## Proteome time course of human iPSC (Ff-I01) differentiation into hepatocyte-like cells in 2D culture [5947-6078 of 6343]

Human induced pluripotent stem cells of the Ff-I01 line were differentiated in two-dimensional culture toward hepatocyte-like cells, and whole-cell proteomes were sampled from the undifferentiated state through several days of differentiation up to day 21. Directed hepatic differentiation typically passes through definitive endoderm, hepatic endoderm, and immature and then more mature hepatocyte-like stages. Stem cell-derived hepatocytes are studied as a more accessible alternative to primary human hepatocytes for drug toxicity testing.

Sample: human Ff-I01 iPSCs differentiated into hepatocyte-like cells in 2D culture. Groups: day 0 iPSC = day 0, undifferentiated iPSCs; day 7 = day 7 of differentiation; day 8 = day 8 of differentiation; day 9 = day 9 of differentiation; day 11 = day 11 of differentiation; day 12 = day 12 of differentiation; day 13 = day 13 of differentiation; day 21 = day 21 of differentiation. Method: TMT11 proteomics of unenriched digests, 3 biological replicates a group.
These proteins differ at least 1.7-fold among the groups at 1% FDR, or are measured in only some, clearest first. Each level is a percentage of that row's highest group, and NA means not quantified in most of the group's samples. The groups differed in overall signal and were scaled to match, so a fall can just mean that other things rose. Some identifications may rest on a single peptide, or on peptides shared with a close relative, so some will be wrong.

Symbol	Protein name	day 0 iPSC	day 7	day 8	day 9	day 11	day 12	day 13	day 21
AP4B1	AP-4 complex subunit beta-1	100	62	46	57	53	48	51	58
UQCC1	Ubiquinol-cytochrome c reductase complex assembly factor 1	56	57	56	55	70	82	90	100
SCAMP3	Secretory carrier-associated membrane protein 3	52	78	78	77	74	88	100	87
TTC9C	Tetratricopeptide repeat protein 9C	100	100	94	94	64	67	53	60
TDRKH	Tudor and KH domain-containing protein	100	78	75	57	49	59	74	76
SLC25A21	Mitochondrial 2-oxodicarboxylate carrier	100	72	73	71	70	67	60	43
HCCS	Holocytochrome c-type synthase	49	75	72	68	75	83	94	100
EIF3E	Eukaryotic translation initiation factor 3 subunit E	100	64	65	67	62	56	56	83
NDUFAB1	Acyl carrier protein, mitochondrial	88	62	59	52	63	78	100	94
ERH	Enhancer of rudimentary homolog	73	100	86	91	85	72	82	54
PGAM5	Serine/threonine-protein phosphatase PGAM5, mitochondrial	55	91	77	66	65	64	78	100
PLPBP	Pyridoxal phosphate homeostasis protein	100	57	62	64	65	73	75	93
RTTN	Rotatin	100	64	69	62	60	54	51	62
PDE4DIP	Myomegalin	54	65	77	73	77	71	78	100
DIS3	Exosome complex exonuclease RRP44	94	100	96	86	75	69	54	56
RSU1	Ras suppressor protein 1	100	54	42	57	49	53	63	73
COMMD5	COMM domain-containing protein 5	54	57	56	70	72	83	81	100
UBA6	Ubiquitin-like modifier-activating enzyme 6	100	58	58	59	48	55	50	47
MRPL46	Large ribosomal subunit protein mL46	52	70	66	58	66	69	78	100
CDC37	Hsp90 co-chaperone Cdc37	100	63	58	62	56	58	56	50
NDE1	Nuclear distribution protein nudE homolog 1	100	60	55	57	63	58	64	56
PIN1	Peptidyl-prolyl cis-trans isomerase NIMA-interacting 1	100	71	65	87	66	58	52	49
GSR	Glutathione reductase, mitochondrial	92	58	62	71	77	91	90	100
POLR1A	DNA-directed RNA polymerase I subunit RPA1	84	100	95	79	69	73	67	49
STK11	Serine/threonine-protein kinase STK11	53	39	43	46	61	67	79	100
STARD7	StAR-related lipid transfer protein 7, mitochondrial	65	61	55	66	84	92	100	75
PPIE	Peptidyl-prolyl cis-trans isomerase E	64	100	82	81	62	56	59	81
NDUFS3	NADH dehydrogenase [ubiquinone] iron-sulfur protein 3, mitochondrial	56	61	58	49	57	64	79	100
MRPS25	Small ribosomal subunit protein mS25	52	73	73	64	73	78	87	100
PUM1	Pumilio homolog 1	100	73	76	81	90	77	65	56
MED26	Mediator of RNA polymerase II transcription subunit 26	48	100	82	72	73	66	73	53
ZNF746	Zinc finger protein 746	100	89	83	98	64	51	59	59
PFDN2	Prefoldin subunit 2	100	64	55	72	66	59	55	44
PPP1CC	Serine/threonine-protein phosphatase	100	75	68	68	57	58	59	61
UTP3	Something about silencing protein 10	86	97	100	77	74	81	68	51
SIK3	Serine/threonine-protein kinase SIK3	100	51	51	62	57	84	72	43
ANOS1	Anosmin-1	41	85	62	65	65	77	100	75
CCDC85C	Coiled-coil domain-containing protein 85C	90	76	82	96	100	63	60	53
BRMS1	Breast cancer metastasis-suppressor 1	79	100	73	80	69	44	44	75
CBARP	Voltage-dependent calcium channel beta subunit-associated regulatory protein	61	90	100	96	61	48	53	58
GOLPH3L	Golgi phosphoprotein 3-like	100	59	54	70	64	64	62	54
ATP5F1D	ATP synthase F(1) complex subunit delta, mitochondrial	49	65	60	53	67	72	87	100
STX16	Syntaxin-16	50	78	96	99	92	100	97	58
HEXIM2	Protein HEXIM2	100	96	85	78	59	49	48	70
PSMC1	26S proteasome regulatory subunit 4	100	81	75	76	69	62	56	70
MYBBP1A	Myb-binding protein 1A	100	94	97	81	72	74	74	52
SUPT3H	Transcription initiation protein SPT3 homolog	53	84	93	100	73	73	76	50
MTMR9	Myotubularin-related protein 9	100	69	71	74	60	56	55	64
MOCS3	Adenylyltransferase and sulfurtransferase MOCS3	100	77	73	75	59	54	53	64
AFG3L2	Mitochondrial inner membrane m-AAA protease component AFG3L2	48	85	94	78	91	97	93	100
NDUFS5	NADH dehydrogenase [ubiquinone] iron-sulfur protein 5	47	78	69	61	78	96	100	81
B3GNT2	N-acetyllactosaminide beta-1,3-N-acetylglucosaminyltransferase 2	40	100	71	70	54	60	74	85
LRP6	Low-density lipoprotein receptor-related protein 6	48	72	83	67	83	95	100	45
PSMD1	26S proteasome non-ATPase regulatory subunit 1	100	79	70	71	65	58	52	69
CLPB	Mitochondrial disaggregase	60	63	61	48	44	58	61	100
PIP4K2C	Phosphatidylinositol 5-phosphate 4-kinase type-2 gamma	56	93	94	100	83	78	84	82
CAMKK2	Calcium/calmodulin-dependent protein kinase kinase 2	70	55	61	61	84	99	100	48
LPCAT1	Lysophosphatidylcholine acyltransferase 1	79	88	92	73	87	100	94	45
SLC25A40	Mitochondrial glutathione transporter SLC25A40	52	52	71	67	84	97	100	86
POM121C	Nuclear envelope pore membrane protein POM 121C	44	100	97	95	75	96	72	91
NR2C2AP	Nuclear receptor 2C2-associated protein	100	85	72	81	62	56	46	49
PHB1	Prohibitin 1	50	92	92	74	73	76	79	100
CEBPB	CCAAT/enhancer-binding protein beta	100	89	77	58	53	67	55	80
ACTR8	Actin-related protein 8	97	100	86	91	86	68	76	55
C3orf17	Uncharacterized protein C3orf17	94	100	97	93	86	82	80	54
ZC3H15	Zinc finger CCCH domain-containing protein 15	100	72	73	80	73	59	58	50
CDR2	Cerebellar degeneration-related protein 2	54	100	59	57	76	82	100	88
RHPN2	Rhophilin-2	56	100	96	74	72	75	60	60
RAP2C	Ras-related protein Rap-2c	49	83	100	82	74	89	92	63
RPL22	Large ribosomal subunit protein eL22	99	54	63	62	71	69	58	100
EIF4B	Eukaryotic translation initiation factor 4B	100	47	45	53	61	62	59	57
PRPF8	Pre-mRNA-processing-splicing factor 8	96	93	97	100	96	96	79	56
KIF13B	Kinesin-like protein KIF13B	55	61	69	77	90	90	77	100
PUM2	Pumilio homolog 2	100	82	74	81	78	67	66	55
VAC14	Protein VAC14 homolog	100	64	64	75	67	64	54	53
ZFAND3	AN1-type zinc finger protein 3	81	100	72	81	57	51	51	43
CLCN7	H(+)/Cl(-) exchange transporter 7	51	80	86	74	84	85	100	96
NCK1	SH2/SH3 adapter protein NCK1	100	51	47	58	57	66	62	67
BPNT1	3'(2'),5'-bisphosphate nucleotidase 1	80	41	50	63	60	57	62	100
RPL21	Large ribosomal subunit protein eL21	65	42	55	63	71	73	58	100
ANGEL1	Protein angel homolog 1	75	53	59	57	66	87	100	75
RPL17	60S ribosomal protein L17	90	44	69	68	81	82	63	100
TBC1D9B	TBC1 domain family member 9B	76	50	53	67	71	81	71	100
PPP1R3D	Protein phosphatase 1 regulatory subunit 3D	47	100	95	93	67	63	64	57
NDUFAF7	Protein arginine methyltransferase NDUFAF7, mitochondrial	64	57	70	52	56	64	72	100
GSK3B	Glycogen synthase kinase-3 beta	100	58	72	70	61	68	51	52
PRKD3	Serine/threonine-protein kinase D3	100	61	65	65	48	45	43	41
RTRAF	RNA transcription, translation and transport factor protein	100	72	68	79	71	58	57	52
RELA	Transcription factor p65	62	62	55	62	58	64	56	100
GFUS	GDP-L-fucose synthase	100	51	43	49	44	44	54	67
MKLN1	Muskelin	100	64	63	66	66	62	57	68
PGK1	Phosphoglycerate kinase 1	100	50	55	54	49	53	57	89
C15orf39	Uncharacterized protein C15orf39	100	68	69	65	59	53	53	83
AGK	Acylglycerol kinase, mitochondrial	52	73	82	74	86	96	97	100
GNAI3	Guanine nucleotide-binding protein G(i) subunit alpha-3	53	77	83	73	70	89	99	100
PRR5-ARHGAP8	Rho GTPase-activating protein 8	100	58	75	74	80	80	58	48
SEH1L	Nucleoporin SEH1	93	100	83	76	70	69	67	57
MFN2	Mitofusin-2	52	63	66	60	67	93	100	75
HDGF	Hepatoma-derived growth factor	95	100	73	74	76	48	52	42
FNTA	Protein farnesyltransferase/geranylgeranyltransferase type-1 subunit alpha	100	46	42	52	51	54	46	74
EIF2B3	Translation initiation factor eIF2B subunit gamma	100	77	79	85	76	64	57	64
ZC3H7A	Zinc finger CCCH domain-containing protein 7A	85	48	54	58	65	67	74	100
FNBP1L	Formin-binding protein 1-like	100	51	51	68	67	67	56	56
ACTN1	Alpha-actinin-1	100	62	54	68	52	57	58	84
CNOT4	CCR4-NOT transcription complex subunit 4	100	77	71	76	56	56	57	55
RINT1	RAD50-interacting protein 1	53	72	72	59	59	66	83	100
ARAF	Serine/threonine-protein kinase A-Raf	100	64	61	57	58	62	56	81
NCOA3	Nuclear receptor coactivator 3	95	100	97	68	77	73	76	53
DENND5B	DENN domain-containing protein 5B	78	62	59	55	76	94	100	74
PSPC1	Paraspeckle component 1	72	97	94	100	72	60	68	56
CAMK2G	Calcium/calmodulin-dependent protein kinase type II subunit gamma	53	62	70	74	55	51	52	100
NDUFB10	NADH dehydrogenase [ubiquinone] 1 beta subcomplex subunit 10	44	67	68	52	70	80	82	100
NDUFA2	NADH dehydrogenase [ubiquinone] 1 alpha subcomplex subunit 2	53	70	65	54	60	73	82	100
ARF5	ADP-ribosylation factor 5	88	55	56	64	80	91	100	93
SCYL2	SCY1-like protein 2	75	48	52	55	62	65	71	100
PYM1	Partner of Y14 and mago	50	56	60	77	90	87	80	100
ICA1	Islet cell autoantigen 1	73	53	63	66	55	63	56	100
UNC13B	Protein unc-13 homolog B	100	45	43	73	75	73	66	61
RAP1GAP2	Rap1 GTPase-activating protein 2	100	46	54	49	47	59	57	46
MRPS18A	Large ribosomal subunit protein mL66	50	56	53	61	68	84	84	100
PPP2R5D	Serine/threonine-protein phosphatase 2A 56 kDa regulatory subunit delta isoform	100	76	72	80	76	81	66	53
CUX1	Protein CASP	57	59	61	55	75	88	100	94
URB1	Nucleolar pre-ribosomal-associated protein 1	82	100	92	80	79	82	79	50
ARHGAP12	Rho GTPase-activating protein 12	100	51	51	62	57	66	59	77
RPUSD3	Mitochondrial mRNA pseudouridine synthase RPUSD3	88	65	70	47	69	77	90	100
DNAJC19	Mitochondrial import inner membrane translocase subunit TIM14	50	100	91	80	67	78	84	67
KIAA1211	Capping protein inhibiting regulator of actin dynamics	57	84	82	90	100	92	99	65
EDC3	Enhancer of mRNA-decapping protein 3	100	72	71	64	59	60	57	60
NPAT	Protein NPAT	98	100	87	86	63	58	59	43
ALDH16A1	Aldehyde dehydrogenase family 16 member A1	100	61	56	66	54	52	64	54
ATPAF2	ATP synthase mitochondrial F1 complex assembly factor 2	59	90	65	54	55	58	71	100
TRAP1	Heat shock protein 75 kDa, mitochondrial	100	61	64	56	72	78	97	75